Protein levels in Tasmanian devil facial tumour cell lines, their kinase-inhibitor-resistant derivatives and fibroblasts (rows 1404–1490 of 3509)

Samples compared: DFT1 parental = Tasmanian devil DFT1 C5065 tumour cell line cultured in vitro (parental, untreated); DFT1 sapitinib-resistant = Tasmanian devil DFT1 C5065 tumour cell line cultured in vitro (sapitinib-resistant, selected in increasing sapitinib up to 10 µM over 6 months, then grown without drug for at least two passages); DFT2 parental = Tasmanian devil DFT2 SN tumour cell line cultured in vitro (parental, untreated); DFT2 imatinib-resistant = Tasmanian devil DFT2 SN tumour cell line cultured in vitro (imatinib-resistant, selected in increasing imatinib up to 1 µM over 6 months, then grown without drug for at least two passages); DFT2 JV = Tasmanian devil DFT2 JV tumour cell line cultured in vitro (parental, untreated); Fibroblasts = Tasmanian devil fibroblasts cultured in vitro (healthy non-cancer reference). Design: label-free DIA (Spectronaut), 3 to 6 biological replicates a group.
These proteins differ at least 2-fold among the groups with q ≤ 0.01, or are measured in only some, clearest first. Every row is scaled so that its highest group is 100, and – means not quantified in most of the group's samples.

G6PC3, Glucose-6-phosphatase [G3WQH7]: DFT1 parental = 100, DFT1 sapitinib-resistant = 98, DFT2 parental = 46, DFT2 imatinib-resistant = 34, DFT2 JV = 32, Fibroblasts = 44
PSAP, Prosaposin [A0A7N4NJX3]: DFT1 parental = 46, DFT1 sapitinib-resistant = 52, DFT2 parental = 54, DFT2 imatinib-resistant = 100, DFT2 JV = 56, Fibroblasts = 28
GTF2I, General transcription factor IIi [A0A7N4NKR1]: DFT1 parental = 100, DFT1 sapitinib-resistant = 75, DFT2 parental = 59, DFT2 imatinib-resistant = 66, DFT2 JV = 64, Fibroblasts = 33
LOC100919897, LAS1 like ribosome biogenesis factor [G3VTP4]: DFT1 parental = 100, DFT1 sapitinib-resistant = 93, DFT2 parental = 59, DFT2 imatinib-resistant = 65, DFT2 JV = 59, Fibroblasts = 36
LOC100933747, NADPH--cytochrome P450 reductase [G3WKZ0]: DFT1 parental = 36, DFT1 sapitinib-resistant = 41, DFT2 parental = 41, DFT2 imatinib-resistant = 34, DFT2 JV = 47, Fibroblasts = 100
CTNNB1, Catenin beta 1 [G3W2X0]: DFT1 parental = 27, DFT1 sapitinib-resistant = 26, DFT2 parental = 47, DFT2 imatinib-resistant = 33, DFT2 JV = 44, Fibroblasts = 100
TIMM23B, Mitochondrial import inner membrane translocase subunit TIM23 [A0A7N4NJ55]: DFT1 parental = 96, DFT1 sapitinib-resistant = 100, DFT2 parental = 46, DFT2 imatinib-resistant = 61, DFT2 JV = 51, Fibroblasts = 32
PNPT1, polyribonucleotide nucleotidyltransferase [A0A7N4PBW7]: DFT1 parental = 100, DFT1 sapitinib-resistant = 85, DFT2 parental = 51, DFT2 imatinib-resistant = 67, DFT2 JV = 50, Fibroblasts = 38
ARHGEF10, Rho guanine nucleotide exchange factor 10 [G3WZJ1]: DFT1 parental = 100, DFT1 sapitinib-resistant = 78, DFT2 parental = 83, DFT2 imatinib-resistant = 74, DFT2 JV = 65, Fibroblasts = 28
PAXBP1, PAX3 and PAX7 binding protein 1 [G3W1S5]: DFT1 parental = 100, DFT1 sapitinib-resistant = 88, DFT2 parental = 50, DFT2 imatinib-resistant = 58, DFT2 JV = 56, Fibroblasts = 37
ATP7A, P-type Cu(+) transporter [G3WHT2]: DFT1 parental = 37, DFT1 sapitinib-resistant = 54, DFT2 parental = 26, DFT2 imatinib-resistant = 27, DFT2 JV = 29, Fibroblasts = 100
EEF1AKMT2, EEF1A lysine methyltransferase 2 [A0A7N4V1Z4]: DFT1 parental = 88, DFT1 sapitinib-resistant = 100, DFT2 parental = 42, DFT2 imatinib-resistant = 73, DFT2 JV = 36, Fibroblasts = 30
DCUN1D5, DCN1-like protein [A0A7N4V025]: DFT1 parental = 100, DFT1 sapitinib-resistant = 94, DFT2 parental = 67, DFT2 imatinib-resistant = 52, DFT2 JV = 59, Fibroblasts = 43
STAT5B, Signal transducer and activator of transcription [G3VMK2]: DFT1 parental = 39, DFT1 sapitinib-resistant = 43, DFT2 parental = 70, DFT2 imatinib-resistant = 67, DFT2 JV = 67, Fibroblasts = 100
STK26, Serine/threonine kinase 26 [A0A7N4PCX7]: DFT1 parental = 36, DFT1 sapitinib-resistant = 39, DFT2 parental = 54, DFT2 imatinib-resistant = 50, DFT2 JV = 72, Fibroblasts = 100
ALG12, Mannosyltransferase [G3WXD2]: DFT1 parental = 34, DFT1 sapitinib-resistant = 34, DFT2 parental = 46, DFT2 imatinib-resistant = 41, DFT2 JV = 46, Fibroblasts = 100
MRPS17, Mitochondrial ribosomal protein S17 [A0A7N4PB44]: DFT1 parental = 100, DFT1 sapitinib-resistant = 92, DFT2 parental = 60, DFT2 imatinib-resistant = 45, DFT2 JV = 55, Fibroblasts = 31
PMPCA, Uncharacterized protein [G3VZ76]: DFT1 parental = 100, DFT1 sapitinib-resistant = 91, DFT2 parental = 71, DFT2 imatinib-resistant = 73, DFT2 JV = 71, Fibroblasts = 41
HYOU1, Hypoxia up-regulated 1 [A0A7N4P853]: DFT1 parental = 43, DFT1 sapitinib-resistant = 45, DFT2 parental = 37, DFT2 imatinib-resistant = 53, DFT2 JV = 43, Fibroblasts = 100
UBE4B, Ubiquitin conjugation factor E4 [G3W391]: DFT1 parental = 93, DFT1 sapitinib-resistant = 100, DFT2 parental = 88, DFT2 imatinib-resistant = 82, DFT2 JV = 73, Fibroblasts = 40
NPM2, Nucleoplasmin core domain-containing protein [A0A7N4NT31]: DFT1 parental = 79, DFT1 sapitinib-resistant = 100, DFT2 parental = 35, DFT2 imatinib-resistant = 22, DFT2 JV = 39, Fibroblasts = 48
MRPS27, Mitochondrial ribosomal protein S27 [A0A7N4NU88]: DFT1 parental = 92, DFT1 sapitinib-resistant = 100, DFT2 parental = 59, DFT2 imatinib-resistant = 62, DFT2 JV = 62, Fibroblasts = 38
PLXND1, Plexin D1 [A0A7N4NJJ5]: DFT1 parental = 48, DFT1 sapitinib-resistant = 30, DFT2 parental = 68, DFT2 imatinib-resistant = 53, DFT2 JV = 61, Fibroblasts = 100
SLC16A7, Solute carrier family 16 member 7 [G3VXR6]: DFT1 parental = 48, DFT1 sapitinib-resistant = 39, DFT2 parental = –, DFT2 imatinib-resistant = –, DFT2 JV = –, Fibroblasts = 100
SLC25A6, ADP/ATP translocase [G3VCY7]: DFT1 parental = 100, DFT1 sapitinib-resistant = 89, DFT2 parental = 48, DFT2 imatinib-resistant = 48, DFT2 JV = 42, Fibroblasts = 45
METTL17, Methyltransferase like 17 [G3VTZ4]: DFT1 parental = 100, DFT1 sapitinib-resistant = 99, DFT2 parental = 67, DFT2 imatinib-resistant = 68, DFT2 JV = 63, Fibroblasts = 27
LRRFIP2, LRR binding FLII interacting protein 2 [A0A7N4V790]: DFT1 parental = 100, DFT1 sapitinib-resistant = 100, DFT2 parental = 44, DFT2 imatinib-resistant = 31, DFT2 JV = 59, Fibroblasts = 51
TERF2IP, Telomeric repeat-binding factor 2-interacting protein 1 [G3VIQ5]: DFT1 parental = 51, DFT1 sapitinib-resistant = 44, DFT2 parental = 100, DFT2 imatinib-resistant = 96, DFT2 JV = 95, Fibroblasts = 37
SELENOS, Selenoprotein S [A0A7N4PLK7]: DFT1 parental = 24, DFT1 sapitinib-resistant = 20, DFT2 parental = 37, DFT2 imatinib-resistant = 35, DFT2 JV = 22, Fibroblasts = 100
CS, Citrate synthase [G3VC49]: DFT1 parental = 100, DFT1 sapitinib-resistant = 78, DFT2 parental = 40, DFT2 imatinib-resistant = 43, DFT2 JV = 38, Fibroblasts = 47
QARS1, glutamine--tRNA ligase [G3WQP0]: DFT1 parental = 61, DFT1 sapitinib-resistant = 66, DFT2 parental = 42, DFT2 imatinib-resistant = 50, DFT2 JV = 43, Fibroblasts = 100
TMEM164, Transmembrane protein 164 [A0A7N4NY87]: DFT1 parental = 59, DFT1 sapitinib-resistant = 100, DFT2 parental = 36, DFT2 imatinib-resistant = 26, DFT2 JV = 29, Fibroblasts = 28
TSPAN14, Tetraspanin [A0A7N4NHD6]: DFT1 parental = 53, DFT1 sapitinib-resistant = 51, DFT2 parental = 82, DFT2 imatinib-resistant = 100, DFT2 JV = 86, Fibroblasts = 28
LARP6, La ribonucleoprotein 6, translational regulator [G3X2E0]: DFT1 parental = 23, DFT1 sapitinib-resistant = 24, DFT2 parental = 25, DFT2 imatinib-resistant = 27, DFT2 JV = 24, Fibroblasts = 100
G3W270, ATP synthase subunit alpha: DFT1 parental = 100, DFT1 sapitinib-resistant = 95, DFT2 parental = 48, DFT2 imatinib-resistant = 59, DFT2 JV = 51, Fibroblasts = 44
DCUN1D3, DCN1-like protein [A0A7N4Q1W4]: DFT1 parental = 76, DFT1 sapitinib-resistant = 86, DFT2 parental = 41, DFT2 imatinib-resistant = 38, DFT2 JV = 38, Fibroblasts = 100
LAMA2, Laminin subunit alpha 2 [A0A7N4NPB3]: DFT1 parental = 48, DFT1 sapitinib-resistant = 25, DFT2 parental = 84, DFT2 imatinib-resistant = 100, DFT2 JV = 61, Fibroblasts = 31
HPF1, Histone PARylation factor 1 [G3WD90]: DFT1 parental = 100, DFT1 sapitinib-resistant = 88, DFT2 parental = 55, DFT2 imatinib-resistant = 36, DFT2 JV = 53, Fibroblasts = 57
MCUB, Calcium uniporter regulatory subunit MCUb [A0A7N4PDQ7]: DFT1 parental = 26, DFT1 sapitinib-resistant = 32, DFT2 parental = 43, DFT2 imatinib-resistant = 26, DFT2 JV = 52, Fibroblasts = 100
SEPTIN9, Septin 9 [G3VWH9]: DFT1 parental = 44, DFT1 sapitinib-resistant = 45, DFT2 parental = 87, DFT2 imatinib-resistant = 93, DFT2 JV = 71, Fibroblasts = 100
NRBP1, Nuclear receptor binding protein 1 [G3WLD0]: DFT1 parental = 28, DFT1 sapitinib-resistant = 35, DFT2 parental = 50, DFT2 imatinib-resistant = 41, DFT2 JV = 34, Fibroblasts = 100
DNAJC2, DnaJ homolog subfamily C member 2 [G3VI88]: DFT1 parental = 71, DFT1 sapitinib-resistant = 72, DFT2 parental = 50, DFT2 imatinib-resistant = 51, DFT2 JV = 41, Fibroblasts = 100
ARPIN, Arpin [A0A7N4NV08]: DFT1 parental = 100, DFT1 sapitinib-resistant = 94, DFT2 parental = 49, DFT2 imatinib-resistant = 58, DFT2 JV = 33, Fibroblasts = 51
TSPAN13, Tetraspanin 13 [A0A7N4PLX4]: DFT1 parental = 92, DFT1 sapitinib-resistant = 100, DFT2 parental = 21, DFT2 imatinib-resistant = 34, DFT2 JV = 30, Fibroblasts = 31
KIAA1217, KIAA1217 [A0A7N4NFU5]: DFT1 parental = 98, DFT1 sapitinib-resistant = 100, DFT2 parental = –, DFT2 imatinib-resistant = –, DFT2 JV = 36, Fibroblasts = 28
ADCK1, AarF domain containing kinase 1 [G3WY87]: DFT1 parental = 80, DFT1 sapitinib-resistant = 100, DFT2 parental = 32, DFT2 imatinib-resistant = 40, DFT2 JV = 40, Fibroblasts = 42
LOC116423781, C2H2 AKAP95-type domain-containing protein [A0A7N4PTU6]: DFT1 parental = 100, DFT1 sapitinib-resistant = 95, DFT2 parental = 82, DFT2 imatinib-resistant = 93, DFT2 JV = 80, Fibroblasts = 40
TXN2, Thioredoxin domain-containing protein [G3VC47]: DFT1 parental = 100, DFT1 sapitinib-resistant = 97, DFT2 parental = 41, DFT2 imatinib-resistant = 27, DFT2 JV = 47, Fibroblasts = 53
RAB3IP, GDP/GTP exchange factor Sec2 N-terminal domain-containing protein [G3W377]: DFT1 parental = 51, DFT1 sapitinib-resistant = 100, DFT2 parental = 22, DFT2 imatinib-resistant = 26, DFT2 JV = 35, Fibroblasts = –
TRAP1, TNF receptor associated protein 1 [G3WNX9]: DFT1 parental = 53, DFT1 sapitinib-resistant = 47, DFT2 parental = 82, DFT2 imatinib-resistant = 100, DFT2 JV = 89, Fibroblasts = 46
HSPA5, 78 kDa glucose-regulated protein [A0A7N4PLT8]: DFT1 parental = 36, DFT1 sapitinib-resistant = 37, DFT2 parental = 38, DFT2 imatinib-resistant = 45, DFT2 JV = 48, Fibroblasts = 100
UGDH, UDP-glucose 6-dehydrogenase [G3VJZ7]: DFT1 parental = 42, DFT1 sapitinib-resistant = 32, DFT2 parental = 82, DFT2 imatinib-resistant = 56, DFT2 JV = 64, Fibroblasts = 100
PGBD1, SCAN box domain-containing protein [G3VPU6]: DFT1 parental = 90, DFT1 sapitinib-resistant = 100, DFT2 parental = 39, DFT2 imatinib-resistant = 36, DFT2 JV = 36, Fibroblasts = 63
PARS2, proline--tRNA ligase [A0A7N4PZX1]: DFT1 parental = 100, DFT1 sapitinib-resistant = 92, DFT2 parental = 32, DFT2 imatinib-resistant = 45, DFT2 JV = 53, Fibroblasts = 39
DPYD, Dihydropyrimidine dehydrogenase [G3WX52]: DFT1 parental = 17, DFT1 sapitinib-resistant = 20, DFT2 parental = 19, DFT2 imatinib-resistant = 30, DFT2 JV = 22, Fibroblasts = 100
KCTD7, BTB domain-containing protein [A0A7N4P2P6]: DFT1 parental = 100, DFT1 sapitinib-resistant = 72, DFT2 parental = 43, DFT2 imatinib-resistant = 15, DFT2 JV = 80, Fibroblasts = 42
NAPG, NSF attachment protein gamma [G3WLN8]: DFT1 parental = 43, DFT1 sapitinib-resistant = 48, DFT2 parental = 75, DFT2 imatinib-resistant = 82, DFT2 JV = 94, Fibroblasts = 100
DNAJB11, J domain-containing protein [G3W8U9]: DFT1 parental = 42, DFT1 sapitinib-resistant = 44, DFT2 parental = 50, DFT2 imatinib-resistant = 64, DFT2 JV = 61, Fibroblasts = 100
ANXA7, Annexin [G3VGI8]: DFT1 parental = 37, DFT1 sapitinib-resistant = 36, DFT2 parental = 82, DFT2 imatinib-resistant = 60, DFT2 JV = 68, Fibroblasts = 100
SDK1, Sidekick cell adhesion molecule 1 [G3W0Z5]: DFT1 parental = 100, DFT1 sapitinib-resistant = 99, DFT2 parental = 44, DFT2 imatinib-resistant = 32, DFT2 JV = 56, Fibroblasts = 74
LOC100921186, DUF4203 domain-containing protein [G3W3X4]: DFT1 parental = 23, DFT1 sapitinib-resistant = –, DFT2 parental = 77, DFT2 imatinib-resistant = 100, DFT2 JV = 66, Fibroblasts = –
CROT, Choline/carnitine acyltransferase domain-containing protein [A0A7N4PBK0]: DFT1 parental = 38, DFT1 sapitinib-resistant = 42, DFT2 parental = 100, DFT2 imatinib-resistant = 33, DFT2 JV = 66, Fibroblasts = 27
KIF1A, Kinesin family member 1A [A0A7N4PMR1]: DFT1 parental = 94, DFT1 sapitinib-resistant = 100, DFT2 parental = 92, DFT2 imatinib-resistant = 81, DFT2 JV = 69, Fibroblasts = 35
ATP13A1, Endoplasmic reticulum transmembrane helix translocase [A0A7N4PB74]: DFT1 parental = 36, DFT1 sapitinib-resistant = 44, DFT2 parental = 80, DFT2 imatinib-resistant = 77, DFT2 JV = 78, Fibroblasts = 100
TPK1, Thiamine pyrophosphokinase [A0A7N4NMZ2]: DFT1 parental = 93, DFT1 sapitinib-resistant = 100, DFT2 parental = 35, DFT2 imatinib-resistant = 29, DFT2 JV = 32, Fibroblasts = 41
IQSEC1, SEC7 domain-containing protein [A0A7N4NPU8]: DFT1 parental = 44, DFT1 sapitinib-resistant = 38, DFT2 parental = 61, DFT2 imatinib-resistant = 50, DFT2 JV = 62, Fibroblasts = 100
FNBP1, Formin binding protein 1 [A0A7N4PNV5]: DFT1 parental = 100, DFT1 sapitinib-resistant = 93, DFT2 parental = 45, DFT2 imatinib-resistant = 42, DFT2 JV = 48, Fibroblasts = 27
MRPS14, Mitochondrial ribosomal protein S14 [A0A7N4V557]: DFT1 parental = 100, DFT1 sapitinib-resistant = 94, DFT2 parental = 39, DFT2 imatinib-resistant = 34, DFT2 JV = 40, Fibroblasts = 29
CFDP1, Craniofacial development protein 1 [A0A7N4V362]: DFT1 parental = 62, DFT1 sapitinib-resistant = 53, DFT2 parental = 100, DFT2 imatinib-resistant = 80, DFT2 JV = 87, Fibroblasts = 39
PEX13, Peroxisomal membrane protein PEX13 [G3WLZ5]: DFT1 parental = 29, DFT1 sapitinib-resistant = 32, DFT2 parental = 58, DFT2 imatinib-resistant = 71, DFT2 JV = 63, Fibroblasts = 100
TPP2, Tripeptidyl-peptidase 2 [A0A7N4NQS1]: DFT1 parental = 52, DFT1 sapitinib-resistant = 44, DFT2 parental = 76, DFT2 imatinib-resistant = 84, DFT2 JV = 75, Fibroblasts = 100
STX7, Syntaxin 7 [G3WNI0]: DFT1 parental = 100, DFT1 sapitinib-resistant = 98, DFT2 parental = 49, DFT2 imatinib-resistant = 37, DFT2 JV = 58, Fibroblasts = 56
LAMC1, Laminin subunit gamma 1 [G3W8T2]: DFT1 parental = 46, DFT1 sapitinib-resistant = 30, DFT2 parental = 60, DFT2 imatinib-resistant = 100, DFT2 JV = 75, Fibroblasts = 98
TXNDC16, Thioredoxin domain containing 16 [G3VF54]: DFT1 parental = 82, DFT1 sapitinib-resistant = 100, DFT2 parental = 51, DFT2 imatinib-resistant = 46, DFT2 JV = 58, Fibroblasts = 36
SYVN1, RING-type domain-containing protein [A0A7N4PKA4]: DFT1 parental = 42, DFT1 sapitinib-resistant = 48, DFT2 parental = 38, DFT2 imatinib-resistant = 32, DFT2 JV = 41, Fibroblasts = 100
LACC1, Laccase domain containing 1 [G3WSM3]: DFT1 parental = 20, DFT1 sapitinib-resistant = 28, DFT2 parental = 67, DFT2 imatinib-resistant = 61, DFT2 JV = 71, Fibroblasts = 100
LOC100927409, Protein kinase domain-containing protein [G3W901]: DFT1 parental = 42, DFT1 sapitinib-resistant = 44, DFT2 parental = 68, DFT2 imatinib-resistant = 100, DFT2 JV = 46, Fibroblasts = 29
ATG4B, Cysteine protease [A0A7N4P856]: DFT1 parental = 38, DFT1 sapitinib-resistant = 46, DFT2 parental = 66, DFT2 imatinib-resistant = 80, DFT2 JV = 68, Fibroblasts = 100
VLDLR, Very low density lipoprotein receptor [G3VDK4]: DFT1 parental = 94, DFT1 sapitinib-resistant = 100, DFT2 parental = 37, DFT2 imatinib-resistant = 32, DFT2 JV = 54, Fibroblasts = 36
KPNA5, Importin subunit alpha [G3W1I8]: DFT1 parental = 94, DFT1 sapitinib-resistant = 100, DFT2 parental = 33, DFT2 imatinib-resistant = 40, DFT2 JV = 30, Fibroblasts = 56
MRPS28, Mitochondrial ribosomal protein S28 [A0A7N4UXH6]: DFT1 parental = 98, DFT1 sapitinib-resistant = 100, DFT2 parental = 53, DFT2 imatinib-resistant = 52, DFT2 JV = 53, Fibroblasts = 39
NSMCE1, Non-structural maintenance of chromosomes element 1 homolog [A0A7N4PKL3]: DFT1 parental = 100, DFT1 sapitinib-resistant = 89, DFT2 parental = 42, DFT2 imatinib-resistant = 50, DFT2 JV = 44, Fibroblasts = 28
TIMM17B, Mitochondrial import inner membrane translocase subunit TIM17 [G3VEY9]: DFT1 parental = 82, DFT1 sapitinib-resistant = 100, DFT2 parental = 57, DFT2 imatinib-resistant = 58, DFT2 JV = 58, Fibroblasts = 36
TMED9, GOLD domain-containing protein [G3WQS5]: DFT1 parental = 41, DFT1 sapitinib-resistant = 42, DFT2 parental = 42, DFT2 imatinib-resistant = 47, DFT2 JV = 35, Fibroblasts = 100
NDUFB5, NADH dehydrogenase [ubiquinone] 1 beta subcomplex subunit 5, mitochondrial [A0A7N4PQ70]: DFT1 parental = 30, DFT1 sapitinib-resistant = 39, DFT2 parental = 96, DFT2 imatinib-resistant = 80, DFT2 JV = 85, Fibroblasts = 100
GCSH, Glycine cleavage system H protein [A0A7N4Q2A5]: DFT1 parental = 100, DFT1 sapitinib-resistant = 88, DFT2 parental = 51, DFT2 imatinib-resistant = 48, DFT2 JV = 28, Fibroblasts = 54
SLC25A26, Solute carrier family 25 member 26 [A0A7N4PZ81]: DFT1 parental = 100, DFT1 sapitinib-resistant = 81, DFT2 parental = 45, DFT2 imatinib-resistant = 30, DFT2 JV = 55, Fibroblasts = 31